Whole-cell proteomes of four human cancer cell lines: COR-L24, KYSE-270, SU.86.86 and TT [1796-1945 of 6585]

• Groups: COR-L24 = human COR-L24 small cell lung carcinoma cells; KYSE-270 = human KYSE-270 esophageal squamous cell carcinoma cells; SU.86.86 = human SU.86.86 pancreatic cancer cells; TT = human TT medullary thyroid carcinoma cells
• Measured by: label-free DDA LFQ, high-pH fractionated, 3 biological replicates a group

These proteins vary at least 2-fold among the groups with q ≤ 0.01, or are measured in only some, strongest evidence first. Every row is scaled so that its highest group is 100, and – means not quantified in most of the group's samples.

PTEN (Phosphatidylinositol 3,4,5-trisphosphate 3-phosphatase and dual-specificity protein phosphatase PTEN): COR-L24 = 56, KYSE-270 = –, SU.86.86 = 9, TT = 100; SCARB1 (Scavenger receptor class B member 1): COR-L24 = 9, KYSE-270 = 100, SU.86.86 = 56, TT = 20; NOC2L (Nucleolar complex protein 2 homolog): COR-L24 = 26, KYSE-270 = 100, SU.86.86 = 87, TT = 21; SNX25 (Sorting nexin-25): COR-L24 = 17, KYSE-270 = 4, SU.86.86 = 100, TT = 72; TM9SF3 (Transmembrane 9 superfamily member 3): COR-L24 = 49, KYSE-270 = 17, SU.86.86 = 77, TT = 100; GBE1 (1,4-alpha-glucan-branching enzyme): COR-L24 = 67, KYSE-270 = 19, SU.86.86 = 56, TT = 100; ILKAP (Integrin-linked kinase-associated serine/threonine phosphatase 2C): COR-L24 = 100, KYSE-270 = 21, SU.86.86 = 43, TT = 34; APOOL (MICOS complex subunit MIC27): COR-L24 = 19, KYSE-270 = 56, SU.86.86 = 35, TT = 100; FMNL1 (Formin-like protein 1): COR-L24 = 4, KYSE-270 = 9, SU.86.86 = 100, TT = –; HCCS (Holocytochrome c-type synthase): COR-L24 = 16, KYSE-270 = 100, SU.86.86 = 69, TT = 27; SDR39U1 (Epimerase family protein SDR39U1): COR-L24 = 40, KYSE-270 = 9, SU.86.86 = 23, TT = 100; ACTR1A (Alpha-centractin): COR-L24 = 100, KYSE-270 = 33, SU.86.86 = 21, TT = 73; AP1B1 (AP-1 complex subunit beta-1): COR-L24 = 74, KYSE-270 = 20, SU.86.86 = 65, TT = 100; COMMD7 (COMM domain-containing protein 7): COR-L24 = 100, KYSE-270 = 16, SU.86.86 = 3, TT = 65; MACF1 (Microtubule-actin cross-linking factor 1, isoforms 1/2/3/4/5): COR-L24 = 51, KYSE-270 = 26, SU.86.86 = 58, TT = 100; ACSL3 (Fatty acid CoA ligase Acsl3): COR-L24 = 27, KYSE-270 = 34, SU.86.86 = 100, TT = 23; SYT1 (Synaptotagmin-1): COR-L24 = 68, KYSE-270 = –, SU.86.86 = 13, TT = 100; ATP2C2 (Calcium-transporting ATPase type 2C member 2): COR-L24 = –, KYSE-270 = 8, SU.86.86 = 100, TT = –; DCTN1 (Dynactin subunit 1): COR-L24 = 92, KYSE-270 = 37, SU.86.86 = 24, TT = 100; ACTN1 (Alpha-actinin-1): COR-L24 = 50, KYSE-270 = 54, SU.86.86 = 100, TT = 20; SLIRP (SRA stem-loop-interacting RNA-binding protein, mitochondrial): COR-L24 = 22, KYSE-270 = 91, SU.86.86 = 100, TT = 47; VDAC1 (Non-selective voltage-gated ion channel VDAC1): COR-L24 = 22, KYSE-270 = 53, SU.86.86 = 100, TT = 76; PGAM1 (Phosphoglycerate mutase 1): COR-L24 = 100, KYSE-270 = 31, SU.86.86 = 23, TT = 96; RRM1 (Ribonucleoside-diphosphate reductase large subunit): COR-L24 = 100, KYSE-270 = 34, SU.86.86 = 15, TT = 35; ZFYVE19 (Abscission/NoCut checkpoint regulator): COR-L24 = 13, KYSE-270 = 10, SU.86.86 = 10, TT = 100; GALE (UDP-glucose 4-epimerase): COR-L24 = 17, KYSE-270 = 43, SU.86.86 = 54, TT = 100.
NXN (Nucleoredoxin): COR-L24 = 100, KYSE-270 = 36, SU.86.86 = 11, TT = –; IVNS1ABP (Influenza virus NS1A-binding protein): COR-L24 = 51, KYSE-270 = 9, SU.86.86 = –, TT = 100; DHX37 (Probable ATP-dependent RNA helicase DHX37): COR-L24 = 20, KYSE-270 = 100, SU.86.86 = 54, TT = 21; BRCA2 (Breast cancer type 2 susceptibility protein): COR-L24 = 8, KYSE-270 = 100, SU.86.86 = 48, TT = –; STBD1 (Starch-binding domain-containing protein 1): COR-L24 = –, KYSE-270 = 9, SU.86.86 = 100, TT = –; UBAP2 (Ubiquitin-associated protein 2): COR-L24 = 100, KYSE-270 = 59, SU.86.86 = 54, TT = 18; ACADVL (Very long-chain specific acyl-CoA dehydrogenase, mitochondrial): COR-L24 = 24, KYSE-270 = 80, SU.86.86 = 100, TT = 99; POLR1C (DNA-directed RNA polymerases I and III subunit RPAC1): COR-L24 = 20, KYSE-270 = 100, SU.86.86 = 49, TT = 52; NADSYN1 (Glutamine-dependent NAD(+) synthetase): COR-L24 = 100, KYSE-270 = 28, SU.86.86 = 7, TT = 48; PJA2 (E3 ubiquitin-protein ligase Praja-2): COR-L24 = 100, KYSE-270 = 6, SU.86.86 = 13, TT = 29; ALDH4A1 (Delta-1-pyrroline-5-carboxylate dehydrogenase, mitochondrial): COR-L24 = 22, KYSE-270 = 100, SU.86.86 = 36, TT = 63; PIK3CB (Phosphatidylinositol 4,5-bisphosphate 3-kinase catalytic subunit beta isoform): COR-L24 = 100, KYSE-270 = 28, SU.86.86 = 8, TT = 59; GCFC2 (Intron Large complex component GCFC2): COR-L24 = 100, KYSE-270 = 43, SU.86.86 = 11, TT = 10; NPTXR (Neuronal pentraxin receptor): COR-L24 = 100, KYSE-270 = 17, SU.86.86 = –, TT = 8; NEU1 (Sialidase-1): COR-L24 = 19, KYSE-270 = 69, SU.86.86 = 36, TT = 100; USP47 (Ubiquitin carboxyl-terminal hydrolase 47): COR-L24 = 63, KYSE-270 = 23, SU.86.86 = 29, TT = 100; RAP1GAP2 (Rap1 GTPase-activating protein 2): COR-L24 = 82, KYSE-270 = 7, SU.86.86 = –, TT = 100; MBNL2 (Muscleblind-like protein 2): COR-L24 = 15, KYSE-270 = 23, SU.86.86 = 92, TT = 100; CD109 (CD109 antigen): COR-L24 = –, KYSE-270 = 100, SU.86.86 = 83, TT = 23; NDUFA7 (NADH dehydrogenase [ubiquinone] 1 alpha subcomplex subunit 7): COR-L24 = 17, KYSE-270 = 100, SU.86.86 = 63, TT = 64; SNX12 (Sorting nexin-12): COR-L24 = 100, KYSE-270 = 46, SU.86.86 = 18, TT = 74; FKBP9 (Peptidyl-prolyl cis-trans isomerase FKBP9): COR-L24 = 19, KYSE-270 = 97, SU.86.86 = 100, TT = 72; BRIX1 (Ribosome biogenesis protein BRX1 homolog): COR-L24 = 34, KYSE-270 = 100, SU.86.86 = 56, TT = 19; DDX56 (Probable ATP-dependent RNA helicase DDX56): COR-L24 = 21, KYSE-270 = 100, SU.86.86 = 81, TT = 25; MPHOSPH10 (U3 small nucleolar ribonucleoprotein protein MPP10): COR-L24 = 24, KYSE-270 = 100, SU.86.86 = 69, TT = 20; PDIA3 (Protein disulfide-isomerase A3): COR-L24 = 21, KYSE-270 = 43, SU.86.86 = 81, TT = 100.
CHTF8 (Chromosome transmission fidelity protein 8 homolog): COR-L24 = 26, KYSE-270 = 76, SU.86.86 = 100, TT = 9; OXA1L (Mitochondrial inner membrane protein OXA1L): COR-L24 = 17, KYSE-270 = 100, SU.86.86 = 79, TT = 92; LRRC42 (Leucine-rich repeat-containing protein 42): COR-L24 = 38, KYSE-270 = 60, SU.86.86 = 100, TT = 10; EXOC6B (Exocyst complex component 6B): COR-L24 = 37, KYSE-270 = 100, SU.86.86 = 50, TT = 12; GOT2 (Aspartate aminotransferase, mitochondrial): COR-L24 = 22, KYSE-270 = 100, SU.86.86 = 95, TT = 83; ARHGEF11 (Rho guanine nucleotide exchange factor 11): COR-L24 = 42, KYSE-270 = 13, SU.86.86 = 15, TT = 100; PRIM1 (DNA primase small subunit): COR-L24 = 69, KYSE-270 = 100, SU.86.86 = 31, TT = 17; CENPVL3/CENPVL2/CENPVL1 (Centromere protein V-like protein 3): COR-L24 = 22, KYSE-270 = 100, SU.86.86 = 13, TT = 30; CCNH (Cyclin-H): COR-L24 = 15, KYSE-270 = 94, SU.86.86 = 100, TT = 9; ATP2B3 (Plasma membrane calcium-transporting ATPase 3): COR-L24 = 100, KYSE-270 = 5, SU.86.86 = 7, TT = 11; RAP1GDS1 (Rap1 GTPase-GDP dissociation stimulator 1): COR-L24 = 19, KYSE-270 = 17, SU.86.86 = 39, TT = 100; PPIF (Peptidyl-prolyl cis-trans isomerase F, mitochondrial): COR-L24 = 21, KYSE-270 = 71, SU.86.86 = 100, TT = 27; MGST2 (Microsomal glutathione S-transferase 2): COR-L24 = –, KYSE-270 = 10, SU.86.86 = 22, TT = 100; H1-1 (Histone H1.1): COR-L24 = 4, KYSE-270 = 100, SU.86.86 = –, TT = –; SMAP1 (Stromal membrane-associated protein 1): COR-L24 = 61, KYSE-270 = 18, SU.86.86 = 22, TT = 100; OAS3 (2'-5'-oligoadenylate synthase 3): COR-L24 = 100, KYSE-270 = 18, SU.86.86 = 62, TT = 47; MPDU1 (Mannose-P-dolichol utilization defect 1 protein): COR-L24 = 46, KYSE-270 = 13, SU.86.86 = 50, TT = 100; SLC35A1 (CMP-sialic acid transporter): COR-L24 = 100, KYSE-270 = 12, SU.86.86 = 44, TT = 69; PRODH (Proline dehydrogenase 1, mitochondrial): COR-L24 = 100, KYSE-270 = 9, SU.86.86 = –, TT = 20; ISG20L2 (Interferon-stimulated 20 kDa exonuclease-like 2): COR-L24 = 10, KYSE-270 = 100, SU.86.86 = 69, TT = 16; COX4I1 (Cytochrome c oxidase subunit 4 isoform 1, mitochondrial): COR-L24 = 22, KYSE-270 = 98, SU.86.86 = 80, TT = 100; LINGO2 (Leucine-rich repeat and immunoglobulin-like domain-containing nogo receptor-interacting protein 2): COR-L24 = 100, KYSE-270 = 3, SU.86.86 = –, TT = –; FOXP4 (Forkhead box protein P4): COR-L24 = 36, KYSE-270 = 35, SU.86.86 = 11, TT = 100; C8orf33 (UPF0488 protein C8orf33): COR-L24 = 17, KYSE-270 = 89, SU.86.86 = 63, TT = 100; SUMF2 (Inactive C-alpha-formylglycine-generating enzyme 2): COR-L24 = 20, KYSE-270 = 42, SU.86.86 = 35, TT = 100; FN3K (Fructosamine-3-kinase): COR-L24 = 95, KYSE-270 = 36, SU.86.86 = 16, TT = 100.
RCOR2 (REST corepressor 2): COR-L24 = 100, KYSE-270 = 8, SU.86.86 = –, TT = 33; PPP1R11 (E3 ubiquitin-protein ligase PPP1R11): COR-L24 = 100, KYSE-270 = 7, SU.86.86 = 21, TT = 86; LMCD1 (LIM and cysteine-rich domains protein 1): COR-L24 = 61, KYSE-270 = 21, SU.86.86 = 6, TT = 100; UTP4 (U3 small nucleolar RNA-associated protein 4 homolog): COR-L24 = 21, KYSE-270 = 100, SU.86.86 = 93, TT = 25; CLTB (Clathrin light chain B): COR-L24 = 16, KYSE-270 = 16, SU.86.86 = 48, TT = 100; ISLR2 (Immunoglobulin superfamily containing leucine-rich repeat protein 2): COR-L24 = 100, KYSE-270 = –, SU.86.86 = –, TT = 13; SPAG1 (Sperm-associated antigen 1): COR-L24 = 47, KYSE-270 = 59, SU.86.86 = 100, TT = 13; GALC (Galactocerebrosidase): COR-L24 = 7, KYSE-270 = 33, SU.86.86 = 30, TT = 100; ALKBH7 (Alpha-ketoglutarate-dependent dioxygenase alkB homolog 7, mitochondrial): COR-L24 = 45, KYSE-270 = 7, SU.86.86 = 20, TT = 100; TGFB2 (Transforming growth factor beta-2 proprotein): COR-L24 = 12, KYSE-270 = 85, SU.86.86 = 59, TT = 100; CDC20 (Cell division cycle protein 20 homolog): COR-L24 = 100, KYSE-270 = 83, SU.86.86 = 66, TT = 14; TMUB1 (Transmembrane and ubiquitin-like domain-containing protein 1): COR-L24 = 19, KYSE-270 = 17, SU.86.86 = 49, TT = 100; MRPS18B (Small ribosomal subunit protein mS40): COR-L24 = 19, KYSE-270 = 100, SU.86.86 = 84, TT = 52; UBE2L3 (Ubiquitin-conjugating enzyme E2 L3): COR-L24 = 100, KYSE-270 = 23, SU.86.86 = 18, TT = 40; ABHD3 (Phospholipase ABHD3): COR-L24 = 100, KYSE-270 = 86, SU.86.86 = 19, TT = 7; SPTY2D1 (Protein SPT2 homolog): COR-L24 = 19, KYSE-270 = 92, SU.86.86 = 100, TT = 44; PRKD1 (Serine/threonine-protein kinase D1): COR-L24 = 100, KYSE-270 = 7, SU.86.86 = –, TT = 40; P3H3 (Prolyl 3-hydroxylase 3): COR-L24 = –, KYSE-270 = 100, SU.86.86 = 14, TT = 16; VPS8 (Vacuolar protein sorting-associated protein 8 homolog): COR-L24 = 100, KYSE-270 = 19, SU.86.86 = 7, TT = 67; ENO1 (Alpha-enolase): COR-L24 = 62, KYSE-270 = 100, SU.86.86 = 53, TT = 24; CBR3 (Carbonyl reductase [NADPH] 3): COR-L24 = 57, KYSE-270 = 14, SU.86.86 = 43, TT = 100; FAM210B (Protein FAM210B, mitochondrial): COR-L24 = 100, KYSE-270 = 33, SU.86.86 = 6, TT = –; WWP1 (NEDD4-like E3 ubiquitin-protein ligase WWP1): COR-L24 = 4, KYSE-270 = 53, SU.86.86 = 18, TT = 100; TMEM132E (Transmembrane protein 132E): COR-L24 = 100, KYSE-270 = 9, SU.86.86 = –, TT = –; MTFR1L (Mitochondrial fission regulator 1-like): COR-L24 = 47, KYSE-270 = 11, SU.86.86 = 11, TT = 100; GLUD1 (Glutamate dehydrogenase 1, mitochondrial): COR-L24 = 22, KYSE-270 = 100, SU.86.86 = 86, TT = 60.
MLH1 (DNA mismatch repair protein Mlh1): COR-L24 = 53, KYSE-270 = 100, SU.86.86 = 55, TT = 11; MYO3A (Myosin-IIIa): COR-L24 = 100, KYSE-270 = –, SU.86.86 = 5, TT = –; ITGB6 (Integrin beta-6): COR-L24 = 17, KYSE-270 = 38, SU.86.86 = 100, TT = 57; ATG2A (Autophagy-related protein 2 homolog A): COR-L24 = 84, KYSE-270 = 8, SU.86.86 = 11, TT = 100; NUDCD3 (NudC domain-containing protein 3): COR-L24 = 100, KYSE-270 = 32, SU.86.86 = 14, TT = 70; GNB1L (Guanine nucleotide-binding protein subunit beta-like protein 1): COR-L24 = 100, KYSE-270 = 36, SU.86.86 = 17, TT = 8; FUT8 (Alpha-(1,6)-fucosyltransferase): COR-L24 = 31, KYSE-270 = 23, SU.86.86 = 100, TT = 26; UBE2T (Ubiquitin-conjugating enzyme E2 T): COR-L24 = 91, KYSE-270 = 19, SU.86.86 = 20, TT = 100; ARHGAP32 (Rho GTPase-activating protein 32): COR-L24 = 40, KYSE-270 = 11, SU.86.86 = 13, TT = 100; TIMM17B (Mitochondrial import inner membrane translocase subunit Tim17-B): COR-L24 = 21, KYSE-270 = 56, SU.86.86 = 12, TT = 100; TBC1D31 (TBC1 domain family member 31): COR-L24 = 100, KYSE-270 = 98, SU.86.86 = –, TT = 13; SCO2 (Protein SCO2 homolog, mitochondrial): COR-L24 = 11, KYSE-270 = 53, SU.86.86 = 52, TT = 100; BPHL (Serine hydrolase BPHL): COR-L24 = 74, KYSE-270 = 43, SU.86.86 = 12, TT = 100; CLASP1 (CLIP-associating protein 1): COR-L24 = 100, KYSE-270 = 24, SU.86.86 = 25, TT = 72; SUCLA2 (Succinate--CoA ligase [ADP-forming] subunit beta, mitochondrial): COR-L24 = 24, KYSE-270 = 66, SU.86.86 = 88, TT = 100; CAPN7 (Calpain-7): COR-L24 = 14, KYSE-270 = 27, SU.86.86 = 8, TT = 100; SH3GL1 (Endophilin-A2): COR-L24 = 100, KYSE-270 = 24, SU.86.86 = 21, TT = 43; PDE4DIP (Myomegalin): COR-L24 = 21, KYSE-270 = 13, SU.86.86 = 37, TT = 100; TBC1D20 (TBC1 domain family member 20): COR-L24 = 100, KYSE-270 = 5, SU.86.86 = 26, TT = 25; RRAGA (Ras-related GTP-binding protein A): COR-L24 = 100, KYSE-270 = 11, SU.86.86 = 37, TT = 26; TOP1 (DNA topoisomerase 1): COR-L24 = 26, KYSE-270 = 80, SU.86.86 = 100, TT = 36; CRK (Adapter molecule crk): COR-L24 = 100, KYSE-270 = 17, SU.86.86 = 31, TT = 46; TIMM8B (Mitochondrial import inner membrane translocase subunit Tim8 B): COR-L24 = 7, KYSE-270 = 100, SU.86.86 = 73, TT = 39; CDAN1 (Codanin-1): COR-L24 = 15, KYSE-270 = 12, SU.86.86 = 13, TT = 100; PRDX5 (Peroxiredoxin-5, mitochondrial): COR-L24 = 47, KYSE-270 = 28, SU.86.86 = 19, TT = 100; RAB35 (Ras-related protein Rab-35): COR-L24 = 17, KYSE-270 = 63, SU.86.86 = 100, TT = 48.
PCP4L1 (Purkinje cell protein 4-like protein 1): COR-L24 = 8, KYSE-270 = –, SU.86.86 = –, TT = 100; RPRD1A (Regulation of nuclear pre-mRNA domain-containing protein 1A): COR-L24 = 86, KYSE-270 = 36, SU.86.86 = 20, TT = 100; DPH5 (Diphthine methyl ester synthase): COR-L24 = 51, KYSE-270 = 100, SU.86.86 = 20, TT = 6; MAP1LC3B/MAP1LC3B2 (Microtubule-associated protein 1 light chain 3 beta): COR-L24 = 100, KYSE-270 = 12, SU.86.86 = 17, TT = 78; DYM (Dymeclin): COR-L24 = 100, KYSE-270 = 76, SU.86.86 = 13, TT = 50; DHX32 (Putative pre-mRNA-splicing factor ATP-dependent RNA helicase DHX32): COR-L24 = 13, KYSE-270 = 9, SU.86.86 = 45, TT = 100; IRX2 (Iroquois-class homeodomain protein IRX-2): COR-L24 = 100, KYSE-270 = 11, SU.86.86 = –, TT = –; PCDH15 (Protocadherin-15): COR-L24 = 100, KYSE-270 = 30, SU.86.86 = 15, TT = 9; PCCB (Propionyl-CoA carboxylase beta chain, mitochondrial): COR-L24 = 20, KYSE-270 = 100, SU.86.86 = 57, TT = 73; AATF (Protein AATF): COR-L24 = 20, KYSE-270 = 100, SU.86.86 = 91, TT = 37; ACY1 (Aminoacylase-1): COR-L24 = 10, KYSE-270 = 25, SU.86.86 = 30, TT = 100; RUSF1 (RUS family member 1): COR-L24 = 16, KYSE-270 = 48, SU.86.86 = 74, TT = 100; MAP2K4 (Dual specificity mitogen-activated protein kinase kinase 4): COR-L24 = 70, KYSE-270 = 15, SU.86.86 = 38, TT = 100; MAP4K2 (Mitogen-activated protein kinase kinase kinase kinase 2): COR-L24 = 100, KYSE-270 = –, SU.86.86 = 12, TT = 68; ARF5 (ADP-ribosylation factor 5): COR-L24 = 100, KYSE-270 = 20, SU.86.86 = 34, TT = 91; MPHOSPH6 (M-phase phosphoprotein 6): COR-L24 = 15, KYSE-270 = 74, SU.86.86 = 100, TT = 23; COPS7A (COP9 signalosome complex subunit 7a): COR-L24 = 22, KYSE-270 = 63, SU.86.86 = 98, TT = 100; NEFL (Neurofilament light polypeptide): COR-L24 = 100, KYSE-270 = 20, SU.86.86 = –, TT = 82; MRPS31 (Small ribosomal subunit protein mS31): COR-L24 = 21, KYSE-270 = 100, SU.86.86 = 77, TT = 43; SUPT5H (Transcription elongation factor SPT5): COR-L24 = 23, KYSE-270 = 29, SU.86.86 = 100, TT = 23.